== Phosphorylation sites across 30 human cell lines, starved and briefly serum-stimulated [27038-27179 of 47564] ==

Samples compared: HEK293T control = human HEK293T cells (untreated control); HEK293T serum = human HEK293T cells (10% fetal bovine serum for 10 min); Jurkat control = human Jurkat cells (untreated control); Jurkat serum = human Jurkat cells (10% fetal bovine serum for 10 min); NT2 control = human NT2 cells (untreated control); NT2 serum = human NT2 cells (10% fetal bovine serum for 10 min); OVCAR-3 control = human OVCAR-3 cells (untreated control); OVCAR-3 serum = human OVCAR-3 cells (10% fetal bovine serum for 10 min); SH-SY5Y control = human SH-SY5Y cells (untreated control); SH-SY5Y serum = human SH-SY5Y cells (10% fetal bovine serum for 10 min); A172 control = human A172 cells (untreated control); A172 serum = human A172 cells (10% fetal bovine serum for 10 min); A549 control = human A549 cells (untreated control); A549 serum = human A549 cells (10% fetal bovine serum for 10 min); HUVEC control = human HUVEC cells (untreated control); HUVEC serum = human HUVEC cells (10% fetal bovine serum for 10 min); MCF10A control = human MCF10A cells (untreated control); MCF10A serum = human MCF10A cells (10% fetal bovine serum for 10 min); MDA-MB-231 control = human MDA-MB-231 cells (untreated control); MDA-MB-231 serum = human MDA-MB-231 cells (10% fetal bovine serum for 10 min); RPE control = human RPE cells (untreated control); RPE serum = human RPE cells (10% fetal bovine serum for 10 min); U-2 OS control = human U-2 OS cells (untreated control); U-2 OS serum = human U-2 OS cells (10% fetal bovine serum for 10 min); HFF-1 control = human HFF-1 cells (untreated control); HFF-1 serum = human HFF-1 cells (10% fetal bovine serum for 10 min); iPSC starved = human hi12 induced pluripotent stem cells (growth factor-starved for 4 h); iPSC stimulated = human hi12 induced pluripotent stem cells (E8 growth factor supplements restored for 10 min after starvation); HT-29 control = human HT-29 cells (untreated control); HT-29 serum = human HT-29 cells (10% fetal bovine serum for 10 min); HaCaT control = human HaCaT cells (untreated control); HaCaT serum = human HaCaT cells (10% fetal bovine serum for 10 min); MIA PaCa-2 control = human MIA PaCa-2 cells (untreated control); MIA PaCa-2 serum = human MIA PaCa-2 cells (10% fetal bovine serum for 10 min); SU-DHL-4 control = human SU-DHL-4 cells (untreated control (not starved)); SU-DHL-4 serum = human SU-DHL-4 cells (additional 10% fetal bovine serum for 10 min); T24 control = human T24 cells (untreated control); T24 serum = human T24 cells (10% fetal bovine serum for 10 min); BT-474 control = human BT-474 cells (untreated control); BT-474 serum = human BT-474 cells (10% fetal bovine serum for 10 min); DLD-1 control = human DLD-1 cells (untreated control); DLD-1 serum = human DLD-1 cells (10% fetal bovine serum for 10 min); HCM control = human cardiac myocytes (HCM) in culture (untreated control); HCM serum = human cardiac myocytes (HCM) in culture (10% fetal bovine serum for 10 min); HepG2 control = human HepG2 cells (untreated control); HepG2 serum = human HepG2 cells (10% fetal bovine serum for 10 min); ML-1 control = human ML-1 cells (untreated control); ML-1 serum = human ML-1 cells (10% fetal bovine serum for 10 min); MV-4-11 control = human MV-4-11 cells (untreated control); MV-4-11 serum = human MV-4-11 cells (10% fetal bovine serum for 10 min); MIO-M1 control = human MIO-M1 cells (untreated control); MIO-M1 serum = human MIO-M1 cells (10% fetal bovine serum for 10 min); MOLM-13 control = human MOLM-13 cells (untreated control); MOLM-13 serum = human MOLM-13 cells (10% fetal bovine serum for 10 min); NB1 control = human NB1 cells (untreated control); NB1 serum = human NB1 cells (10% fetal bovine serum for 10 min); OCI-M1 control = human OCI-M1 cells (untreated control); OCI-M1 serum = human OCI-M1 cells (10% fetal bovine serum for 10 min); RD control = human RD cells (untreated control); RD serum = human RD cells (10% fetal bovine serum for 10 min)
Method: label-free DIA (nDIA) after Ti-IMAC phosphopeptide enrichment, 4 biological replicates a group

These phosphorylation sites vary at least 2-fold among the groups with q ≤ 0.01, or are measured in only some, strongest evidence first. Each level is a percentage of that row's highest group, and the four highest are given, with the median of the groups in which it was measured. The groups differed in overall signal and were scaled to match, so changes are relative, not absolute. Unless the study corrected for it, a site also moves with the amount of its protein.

symbol	site	accession	description	levels
ARHGAP36	S227	Q6ZRI8	Rho GTPase-activating protein 36	SH-SY5Y control (100), SH-SY5Y serum (94), NT2 control (2), NT2 serum (2)
CDCA8	T185	Q53HL2	Borealin	T24 serum (100), T24 control (73), HEK293T serum (69), BT-474 serum (57), median of 24 (20)
RBM12B	S107	Q8IXT5	RNA-binding protein 12B	NB1 serum (100), SH-SY5Y serum (94), MV-4-11 serum (81), SH-SY5Y control (80), median of 24 (36)
GRB10	S150	Q13322	Growth factor receptor-bound protein 10	OCI-M1 control (100), MOLM-13 control (83), OCI-M1 serum (81), MOLM-13 serum (71), median of 14 (35)
SCRIB	S1475	Q14160	Protein scribble homolog	HT-29 serum (100), MV-4-11 serum (99), MCF10A serum (92), MV-4-11 control (90), median of 60 (34)
PDS5A	S1232	Q29RF7	Sister chromatid cohesion protein PDS5 homolog A	OCI-M1 control (100), OCI-M1 serum (99), MOLM-13 serum (87), MOLM-13 control (82), median of 34 (19)
CHD3	T1569	Q12873	Chromodomain-helicase-DNA-binding protein 3	SU-DHL-4 control (100), SU-DHL-4 serum (81), HaCaT control (38), HT-29 serum (34), median of 32 (11)
PRDX1	T143	Q06830	Peroxiredoxin-1	Jurkat control (100), Jurkat serum (88), SU-DHL-4 control (53), SU-DHL-4 serum (29), median of 6 (29)
NASP	S503	P49321	Nuclear autoantigenic sperm protein	iPSC stimulated (100), U-2 OS serum (81), iPSC starved (59), U-2 OS control (38), median of 18 (15)
PVR	S406	P15151	Poliovirus receptor	T24 serum (100), OVCAR-3 control (39), OVCAR-3 serum (36), T24 control (34), median of 10 (25)
STRADA	S313	Q7RTN6	STE20-related kinase adapter protein alpha	Jurkat serum (100), OCI-M1 serum (74), Jurkat control (73), OCI-M1 control (67), median of 10 (11)
PBRM1	S509	Q86U86	Protein polybromo-1	MOLM-13 serum (100), Jurkat serum (92), SU-DHL-4 serum (82), Jurkat control (79), median of 18 (41)
YBX2	S189	Q9Y2T7	Y-box-binding protein 2	SH-SY5Y control (100), SH-SY5Y serum (86), BT-474 control (37), BT-474 serum (31), median of 16 (14)
MACF1	S5009	Q9UPN3	Microtubule-actin cross-linking factor 1, isoforms 1/2/3/4/5	HT-29 serum (100), HT-29 control (75), SU-DHL-4 control (49), SU-DHL-4 serum (43), median of 14 (14)
SRRM1	S234	Q8IYB3	Serine/arginine repetitive matrix protein 1	SU-DHL-4 control (100), HepG2 control (96), HepG2 serum (96), SU-DHL-4 serum (91), median of 60 (41)
NHSL2	S1061	Q5HYW2	NHS-like protein 2	HCM serum (100), ML-1 serum (83), U-2 OS serum (39), NB1 serum (10), median of 12 (3)
NVL	T164	O15381	Nuclear valosin-containing protein-like	HEK293T control (100), HEK293T serum (98), DLD-1 control (64), BT-474 control (61), median of 24 (27)
AMACR	S324	Q9UHK6	Alpha-methylacyl-CoA racemase	DLD-1 serum (100), DLD-1 control (58), BT-474 control (52), BT-474 serum (50), median of 16 (6)
RIF1	T1980	Q5UIP0	Telomere-associated protein RIF1	iPSC stimulated (100), OCI-M1 control (87), iPSC starved (71), MOLM-13 serum (30), median of 18 (8)
PRP4K	S87 and/or S93	Q13523	Serine/threonine-protein kinase PRP4 homolog	Jurkat control (100), SU-DHL-4 serum (99), Jurkat serum (99), A172 control (84), median of 16 (58)
NAA38	S29	Q9BRA0	N-alpha-acetyltransferase 38, NatC auxiliary subunit	HEK293T control (100), Jurkat control (54), HaCaT control (42), HaCaT serum (8), median of 8 (6)
CELSR3	S3060	Q9NYQ7	Cadherin EGF LAG seven-pass G-type receptor 3	SH-SY5Y control (100), SH-SY5Y serum (63), A172 control (44), HT-29 control (28), median of 14 (14)
PHF11	S16	Q9UIL8	PHD finger protein 11	SU-DHL-4 control (100), SU-DHL-4 serum (96), MDA-MB-231 serum (37), MDA-MB-231 control (<1)
PRC1	S532	O43663	Protein regulator of cytokinesis 1	HaCaT control (100), HaCaT serum (95), RD serum (42), SH-SY5Y control (33), median of 8 (30)
GTPBP1	S580	O00178	GTP-binding protein 1	HEK293T control (100), HEK293T serum (96), iPSC starved (95), NB1 serum (90), median of 60 (31)
ANKIB1	S921	Q9P2G1	Ankyrin repeat and IBR domain-containing protein 1	OCI-M1 serum (100), OCI-M1 control (85), HCM control (83), A172 serum (61), median of 34 (21)
KMT2C	T3693	Q8NEZ4	Histone-lysine N-methyltransferase 2C	SU-DHL-4 control (100), SU-DHL-4 serum (98), BT-474 control (67), BT-474 serum (46), median of 12 (16)
CTNND2	S511	Q9UQB3	Catenin delta-2	BT-474 control (100), BT-474 serum (35), MIO-M1 serum (8), MIO-M1 control (<1)
SAFB	S383	Q15424	Scaffold attachment factor B1	Jurkat control (100), SU-DHL-4 serum (92), MIA PaCa-2 control (92), SU-DHL-4 control (75), median of 18 (18)
KCNK2	S385	O95069	Potassium channel subfamily K member 2	RPE control (100), RPE serum (94), HCM serum (61), HCM control (47), median of 12 (24)
FERMT3	S497	Q86UX7	Fermitin family homolog 3	MV-4-11 control (100), Jurkat control (46), HUVEC serum (44), HUVEC control (12), median of 8 (3)
COMT	S131	P21964	Catechol O-methyltransferase	HUVEC control (100), HUVEC serum (100), HT-29 serum (5), MCF10A control (3), median of 6 (3)
ZC3H12A	S386	Q5D1E8	Endoribonuclease ZC3H12A	iPSC starved (100), HaCaT control (84), HT-29 control (84), iPSC stimulated (78), median of 30 (29)
DCTN1	S1090	Q14203	Dynactin subunit 1	MDA-MB-231 serum (100), MDA-MB-231 control (79), iPSC stimulated (62), SH-SY5Y serum (52), median of 18 (22)
ZSCAN2	S318	Q7Z7L9	Zinc finger and SCAN domain-containing protein 2	iPSC starved (100), iPSC stimulated (95), SH-SY5Y serum (49), NT2 control (42), median of 12 (6)
PRKDC	S3018	P78527	DNA-dependent protein kinase catalytic subunit	RD serum (100), MOLM-13 control (81), RD control (77), SU-DHL-4 serum (62), median of 14 (41)
CBX6	S151	O95503	Chromobox protein homolog 6	HFF-1 serum (100), RPE serum (93), HCM serum (92), T24 serum (83), median of 10 (21)
PLEC	S647	Q15149	Plectin	HFF-1 control (100), MCF10A serum (90), HCM control (88), HCM serum (71), median of 12 (22)
MTMR3	S913	Q13615	Phosphatidylinositol-3,5-bisphosphate 3-phosphatase MTMR3	HepG2 serum (100), Jurkat serum (76), DLD-1 control (75), Jurkat control (62), median of 28 (25)
NUP42	S317	O15504	Nucleoporin NUP42	OCI-M1 serum (100), U-2 OS serum (86), DLD-1 serum (52), iPSC stimulated (51), median of 32 (18)
GRIPAP1	S817	Q4V328	GRIP1-associated protein 1	SU-DHL-4 control (100), SU-DHL-4 serum (76), HUVEC serum (26), HUVEC control (25), median of 18 (15)
CAST	S113	P20810	Calpastatin	HCM control (100), HCM serum (23), HUVEC control (3), HUVEC serum (1), median of 8 (1)
HNRNPA1	S4	P09651	Heterogeneous nuclear ribonucleoprotein A1	HT-29 serum (100), HT-29 control (98), HaCaT control (95), HaCaT serum (84), median of 60 (33)
RPS2	S264	P15880	Small ribosomal subunit protein uS5	HaCaT serum (100), HaCaT control (98), iPSC stimulated (97), NT2 serum (93), median of 60 (52)
NCOR2	S2258	Q9Y618	Nuclear receptor corepressor 2	RPE control (100), HFF-1 control (94), A549 control (92), A549 serum (89), median of 60 (45)
NHSL3	S322	Q9P206	NHS-like protein 3	OVCAR-3 control (100), OVCAR-3 serum (95), RPE serum (37), ML-1 serum (36), median of 18 (11)
SF3B1	T379	O75533	Splicing factor 3B subunit 1	OCI-M1 control (100), OCI-M1 serum (96), MOLM-13 serum (74), HepG2 control (62), median of 14 (53)
S100P	S24	P25815	Protein S100-P	HT-29 serum (100), HT-29 control (92), HepG2 control (60), HepG2 serum (48), median of 8 (15)
PAXX	S152	Q9BUH6	Protein PAXX	OVCAR-3 control (100), MDA-MB-231 control (97), A549 control (88), BT-474 control (78), median of 60 (42)
NR6A1	S191	Q15406	Nuclear receptor subfamily 6 group A member 1	HepG2 serum (100), HepG2 control (96), NT2 control (19), NT2 serum (14), median of 6 (14)
WASHC2A	S996	Q641Q2	WASH complex subunit 2A	MCF10A control (100), ML-1 control (95), MIA PaCa-2 serum (93), MDA-MB-231 serum (91), median of 60 (41)
ASAP1	S493	Q9ULH1	Arf-GAP with SH3 domain, ANK repeat and PH domain-containing protein 1	HCM control (100), BT-474 control (66), BT-474 serum (55), RD control (51), median of 30 (20)
ARHGAP30	S630	Q7Z6I6	Rho GTPase-activating protein 30	SU-DHL-4 control (100), SU-DHL-4 serum (97), Jurkat control (63), Jurkat serum (20), median of 8 (16)
PTPN7	S110	P35236	Tyrosine-protein phosphatase non-receptor type 7	MOLM-13 serum (100), OCI-M1 control (94), MOLM-13 control (92), OCI-M1 serum (92), median of 10 (22)
NCOR2	S1018	Q9Y618	Nuclear receptor corepressor 2	A172 control (100), RPE control (97), A549 control (97), A549 serum (91), median of 60 (44)
NRBF2	S113	Q96F24	Nuclear receptor-binding factor 2	MDA-MB-231 control (100), MDA-MB-231 serum (99), iPSC starved (89), iPSC stimulated (84), median of 60 (38)
RNF19B	S556	Q6ZMZ0	E3 ubiquitin-protein ligase RNF19B	Jurkat control (100), Jurkat serum (83), NT2 control (79), SU-DHL-4 serum (71), median of 8 (65)
ATP2B1	S1137	P20020	Plasma membrane calcium-transporting ATPase 1	HepG2 control (100), HepG2 serum (85), RD control (30), RD serum (22), median of 24 (4)
ELK1	S304	P19419	ETS domain-containing protein Elk-1	MDA-MB-231 control (100), Jurkat control (95), U-2 OS control (86), HEK293T control (86), median of 48 (40)
CIC	S1014	Q96RK0	Protein capicua homolog	RPE serum (100), MIO-M1 serum (94), RPE control (89), ML-1 serum (77), median of 60 (47)
HOXA3	S184	O43365	Homeobox protein Hox-A3	OVCAR-3 control (100), T24 serum (95), OVCAR-3 serum (85), T24 control (56), median of 18 (14)
GMIP	S385	Q9P107	GEM-interacting protein	MV-4-11 serum (100), MV-4-11 control (84), MOLM-13 control (33), SU-DHL-4 serum (10), median of 12 (5)
SETDB1	S1184	Q15047	Histone-lysine N-methyltransferase SETDB1	HCM serum (100), MIO-M1 serum (67), HaCaT serum (63), NB1 serum (58), median of 24 (19)
TRIM28	S683	Q13263	Transcription intermediary factor 1-beta	iPSC stimulated (100), iPSC starved (74), A172 serum (43), NT2 serum (42), median of 28 (18)
NUMA1	S169	Q14980	Nuclear mitotic apparatus protein 1	OCI-M1 control (100), OCI-M1 serum (98), SH-SY5Y control (94), HT-29 control (94), median of 60 (44)
ZFHX4	T2809	Q86UP3	Zinc finger homeobox protein 4	T24 serum (100), HEK293T control (71), OVCAR-3 serum (59), T24 control (55), median of 14 (32)
FAM114A1	S136	Q8IWE2	Protein NOXP20	HCM control (100), HCM serum (40), HFF-1 serum (3), HFF-1 control (2), median of 6 (2)
TBC1D24	S480	Q9ULP9	TBC1 domain family member 24	HepG2 serum (100), ML-1 serum (96), MIO-M1 control (95), MIO-M1 serum (93), median of 58 (43)
F2R	S400	P25116	Proteinase-activated receptor 1	HCM control (100), HCM serum (96), ML-1 control (39), MIO-M1 serum (26), median of 8 (16)
WDR81	S21	Q562E7	WD repeat-containing protein 81	MOLM-13 control (100), MOLM-13 serum (94), MV-4-11 serum (57), MIO-M1 control (44), median of 24 (15)
MYLK	S609	Q15746	Myosin light chain kinase, smooth muscle	HFF-1 serum (100), HFF-1 control (9), RPE serum (6), A172 serum (3), median of 10 (2)
TAF6	S137	P49848	Transcription initiation factor TFIID subunit 6	HCM control (100), HCM serum (21), HT-29 control (17), HT-29 serum (6), median of 8 (4)
RNF167	S341	Q9H6Y7	E3 ubiquitin-protein ligase RNF167	MV-4-11 serum (100), MV-4-11 control (84), MOLM-13 control (44), MOLM-13 serum (41), median of 6 (41)
SMC1A	S966	Q14683	Structural maintenance of chromosomes protein 1A	U-2 OS serum (100), OVCAR-3 serum (78), SH-SY5Y serum (74), U-2 OS control (73), median of 24 (29)
FHOD3	S1321	Q2V2M9	FH1/FH2 domain-containing protein 3	MCF10A serum (100), MCF10A control (69), SH-SY5Y control (22), SH-SY5Y serum (21), median of 10 (15)
SLC25A20	S9	O43772	Mitochondrial carnitine/acylcarnitine carrier protein	NB1 control (100), MIO-M1 control (92), MIO-M1 serum (88), OCI-M1 control (83), median of 24 (28)
CXXC1	S231	Q9P0U4	CXXC-type zinc finger protein 1	OCI-M1 serum (100), OCI-M1 control (61), HT-29 serum (38), NB1 serum (29), median of 30 (9)
DHCR7	S25	Q9UBM7	7-dehydrocholesterol reductase	HepG2 control (100), HepG2 serum (94), HT-29 serum (73), HT-29 control (58), median of 12 (14)
ETFA	S190	P13804	Electron transfer flavoprotein subunit alpha, mitochondrial	HepG2 control (100), HepG2 serum (80), BT-474 control (56), BT-474 serum (53), median of 12 (18)
VCPIP1	S768	Q96JH7	Deubiquitinating protein VCPIP1	HFF-1 control (100), HaCaT control (95), HCM control (94), T24 control (93), median of 60 (43)
TICRR	T1134	Q7Z2Z1	Treslin	NT2 control (100), OCI-M1 control (96), iPSC stimulated (93), HT-29 control (88), median of 38 (24)
RBM12B	S829	Q8IXT5	RNA-binding protein 12B	OCI-M1 serum (100), OCI-M1 control (56), U-2 OS serum (50), U-2 OS control (22), median of 22 (9)
BRCA1	S1461	P38398	Breast cancer type 1 susceptibility protein	Jurkat control (100), Jurkat serum (58), BT-474 control (37), OVCAR-3 serum (32), median of 8 (30)
TAP2	S455	Q03519	Antigen peptide transporter 2	OCI-M1 control (100), OCI-M1 serum (77), NB1 control (26), HepG2 control (16), median of 8 (15)
ABI1	S183	Q8IZP0	Abl interactor 1	HFF-1 control (100), HFF-1 serum (80), MCF10A control (79), SU-DHL-4 control (73), median of 60 (35)
SYNJ1	S1439	O43426	Synaptojanin-1	MIO-M1 control (100), MIO-M1 serum (66), ML-1 control (45), ML-1 serum (35), median of 14 (18)
ADRM1	S15	Q16186	Proteasomal ubiquitin receptor ADRM1	HFF-1 control (100), HFF-1 serum (83), RPE control (67), RPE serum (64), median of 20 (41)
AFAP1	S277	Q8N556	Actin filament-associated protein 1	HCM serum (100), OVCAR-3 serum (87), OVCAR-3 control (47), NB1 serum (19), median of 8 (16)
PDE4D	S197	Q08499	3',5'-cyclic-AMP phosphodiesterase 4D	SH-SY5Y control (100), SH-SY5Y serum (38), HaCaT control (10), A549 control (9), median of 18 (3)
DOK3	S364	Q7L591	Docking protein 3	MV-4-11 control (100), MV-4-11 serum (97), SU-DHL-4 control (32), SU-DHL-4 serum (26), median of 8 (9)
EPB41	S6	P11171	Protein 4.1	HEK293T control (100), NT2 control (89), NT2 serum (51), SH-SY5Y control (44), median of 10 (31)
AHNAK2	S5175	Q8IVF2	Protein AHNAK2	U-2 OS serum (100), A172 serum (82), U-2 OS control (68), A172 control (66), median of 18 (12)
ARHGAP30	S1086	Q7Z6I6	Rho GTPase-activating protein 30	SU-DHL-4 serum (100), SU-DHL-4 control (90), MV-4-11 serum (49), MV-4-11 control (41), median of 8 (9)
SP2	T63	Q02086	Transcription factor Sp2	NB1 control (100), NB1 serum (83), Jurkat control (68), Jurkat serum (60), median of 18 (11)
CEP85	S270	Q6P2H3	Centrosomal protein of 85 kDa	Jurkat serum (100), Jurkat control (74), MOLM-13 control (72), OCI-M1 serum (63), median of 24 (15)
EPPK1	S3785	P58107	Epiplakin	iPSC starved (100), iPSC stimulated (77), T24 serum (27), T24 control (16), median of 10 (6)
BAG6	S113	P46379	Large proline-rich protein BAG6	NT2 control (100), SU-DHL-4 control (99), HaCaT control (91), SU-DHL-4 serum (91), median of 60 (49)
RPRD2	S485	Q5VT52	Regulation of nuclear pre-mRNA domain-containing protein 2	MCF10A control (100), HEK293T control (81), HT-29 serum (80), MCF10A serum (78), median of 60 (42)
HNRNPA1	S365	P09651	Heterogeneous nuclear ribonucleoprotein A1	SU-DHL-4 control (100), SU-DHL-4 serum (87), NT2 control (50), OCI-M1 control (49), median of 36 (31)
GPR176	S397	Q14439	G-protein coupled receptor 176	RPE serum (100), RPE control (70), MIO-M1 control (70), MIO-M1 serum (60), median of 8 (32)
USF2	T344	Q15853	Upstream stimulatory factor 2	U-2 OS control (100), U-2 OS serum (77), MIO-M1 control (14), MIO-M1 serum (14), median of 8 (11)
SYNE1	S5921	Q8NF91	Nesprin-1	SU-DHL-4 serum (100), SU-DHL-4 control (99), HUVEC serum (38), RD serum (17), median of 10 (6)
FOXK2	S30	Q01167	Forkhead box protein K2	A549 control (100), A549 serum (98), SH-SY5Y control (90), Jurkat control (85), median of 60 (44)
TACC2	S2218	O95359	Transforming acidic coiled-coil-containing protein 2	RD serum (100), RD control (88), OVCAR-3 serum (79), NB1 serum (50), median of 8 (40)
CHD8	S2018	Q9HCK8	Chromodomain-helicase-DNA-binding protein 8	SU-DHL-4 control (100), SU-DHL-4 serum (56), HepG2 control (39), OCI-M1 serum (38), median of 16 (12)
TKT	T346	P29401	Transketolase	A549 control (100), A549 serum (83), NT2 serum (70), NT2 control (66), median of 22 (10)
NKD2	S23	Q969F2	Protein naked cuticle homolog 2	MV-4-11 control (100), MV-4-11 serum (88), MOLM-13 serum (35), MOLM-13 control (30), median of 14 (8)
KIDINS220	S2	Q9ULH0	Kinase D-interacting substrate of 220 kDa	ML-1 control (100), A549 control (99), MIA PaCa-2 control (88), SH-SY5Y control (82), median of 36 (26)
MARK2	S559	Q7KZI7	Serine/threonine-protein kinase MARK2	SH-SY5Y control (100), SH-SY5Y serum (67), iPSC starved (55), HEK293T control (44), median of 10 (14)
CACNA1B	S2233	Q00975	Voltage-dependent N-type calcium channel subunit alpha-1B	NB1 serum (100), NB1 control (67), RD serum (7), RD control (3), median of 6 (3)
LUC7L3	S115	O95232	Luc7-like protein 3	MV-4-11 control (100), SH-SY5Y serum (61), HEK293T serum (59), A549 serum (55), median of 20 (23)
AHNAK2	S5395	Q8IVF2	Protein AHNAK2	RPE control (100), RPE serum (60), HFF-1 control (35), A172 control (28), median of 14 (7)
XIRP1	S1349	Q702N8	Xin actin-binding repeat-containing protein 1	RD serum (100), RD control (87), U-2 OS serum (38), HCM serum (26), median of 10 (16)
WASHC2A	S1123	Q641Q2	WASH complex subunit 2A	MV-4-11 serum (100), MV-4-11 control (88), MOLM-13 control (27), T24 serum (26), median of 26 (12)
ATAD2B	S79	Q9ULI0	ATPase family AAA domain-containing protein 2B	Jurkat control (100), SH-SY5Y serum (83), Jurkat serum (78), SH-SY5Y control (76), median of 24 (33)
PLEKHO2	S278	Q8TD55	Pleckstrin homology domain-containing family O member 2	HFF-1 serum (100), HFF-1 control (84), A172 serum (56), MV-4-11 serum (42), median of 20 (21)
SMARCC2	S283	Q8TAQ2	SWI/SNF complex subunit SMARCC2	HaCaT control (100), HaCaT serum (97), SH-SY5Y serum (77), SH-SY5Y control (72), median of 60 (39)
ANKRD17	S19	O75179	Ankyrin repeat domain-containing protein 17	iPSC starved (100), iPSC stimulated (90), HEK293T control (89), HEK293T serum (80), median of 58 (39)
ZFP90	S436	Q8TF47	Zinc finger protein 90 homolog	MV-4-11 control (100), MV-4-11 serum (27), OCI-M1 serum (2), OCI-M1 control (<1)
ETV6	T422	P41212	Transcription factor ETV6	MOLM-13 serum (100), MV-4-11 control (93), MV-4-11 serum (80), MOLM-13 control (45), median of 6 (45)
EVPL	S1791	Q92817	Envoplakin	HaCaT serum (100), HaCaT control (64), BT-474 control (14), DLD-1 control (12), median of 10 (10)
TEPSIN	T417	Q96N21	AP-4 complex accessory subunit Tepsin	A172 control (100), HUVEC control (33), HUVEC serum (28), A549 serum (26), median of 10 (19)
SMAP	S93	O00193	Small acidic protein	U-2 OS control (100), OVCAR-3 control (98), A549 control (70), MV-4-11 control (68), median of 46 (25)
GEMIN4	T84	P57678	Gem-associated protein 4	MOLM-13 control (100), MOLM-13 serum (94), SU-DHL-4 control (55), HepG2 serum (55), median of 26 (7)
PPP2R5D	S598	Q14738	Serine/threonine-protein phosphatase 2A 56 kDa regulatory subunit delta isoform	Jurkat serum (100), SU-DHL-4 control (98), SU-DHL-4 serum (84), Jurkat control (67), median of 10 (34)
VAPA	S216	Q9P0L0	Vesicle-associated membrane protein-associated protein A	BT-474 serum (100), BT-474 control (84), T24 control (82), OVCAR-3 control (66), median of 12 (43)
PHRF1	S101	Q9P1Y6	PHD and RING finger domain-containing protein 1	OCI-M1 serum (100), OCI-M1 control (95), MOLM-13 control (85), A549 serum (74), median of 14 (53)
COPG1	S554	Q9Y678	Coatomer subunit gamma-1	HUVEC serum (100), HUVEC control (98), RPE control (92), HFF-1 control (84), median of 32 (20)
CHMP5	Y94	Q9NZZ3	Charged multivesicular body protein 5	A172 serum (100), MIA PaCa-2 serum (98), A549 serum (81), MIA PaCa-2 control (57), median of 14 (18)
MYCT1	T143	Q8N699	Myc target protein 1	HUVEC control (100), HUVEC serum (67), HCM control (1), HCM serum (1)
BDP1	T915	A6H8Y1	Transcription factor TFIIIB component B'' homolog	HEK293T serum (100), A549 control (73), SU-DHL-4 serum (68), SH-SY5Y serum (63), median of 34 (43)
NR2C2	T224	P49116	Nuclear receptor subfamily 2 group C member 2	U-2 OS serum (100), NB1 serum (97), OVCAR-3 serum (95), OVCAR-3 control (88), median of 30 (25)
CAMSAP2	T1095	Q08AD1	Calmodulin-regulated spectrin-associated protein 2	NB1 control (100), NB1 serum (75), A172 control (43), A172 serum (41), median of 12 (20)
PHF6	S183	Q8IWS0	PHD finger protein 6	OCI-M1 control (100), OCI-M1 serum (25), U-2 OS control (20), Jurkat serum (15), median of 10 (11)
BLTP3B	S774	A0JNW5	Bridge-like lipid transfer protein family member 3B	HEK293T serum (100), MIA PaCa-2 control (86), NT2 serum (84), HEK293T control (75), median of 18 (28)
KDM4D	S505	Q6B0I6	Lysine-specific demethylase 4D	RD serum (100), RD control (68), NB1 serum (61), U-2 OS serum (60), median of 24 (22)
SHANK3	S1147	Q9BYB0	SH3 and multiple ankyrin repeat domains protein 3	HUVEC serum (100), HUVEC control (85), NB1 control (6), NB1 serum (<1)
BABAM1	S29	Q9NWV8	BRISC and BRCA1-A complex member 1	MIA PaCa-2 control (100), HaCaT serum (97), MIA PaCa-2 serum (96), HaCaT control (92), median of 10 (47)
RNF214	S40	Q8ND24	RING finger protein 214	iPSC starved (100), OCI-M1 serum (86), OCI-M1 control (64), NT2 control (55), median of 38 (18)
SPTBN1	S1302	Q01082	Spectrin beta chain, non-erythrocytic 1	NT2 serum (100), HUVEC serum (79), NT2 control (74), RD serum (68), median of 22 (40)
NUP62	S408	P37198	Nuclear pore glycoprotein p62	U-2 OS control (100), U-2 OS serum (95), Jurkat serum (66), Jurkat control (64), median of 46 (13)
RABL6	S640	Q3YEC7	Rab-like protein 6	A172 serum (100), NT2 serum (76), A549 serum (75), Jurkat serum (70), median of 44 (35)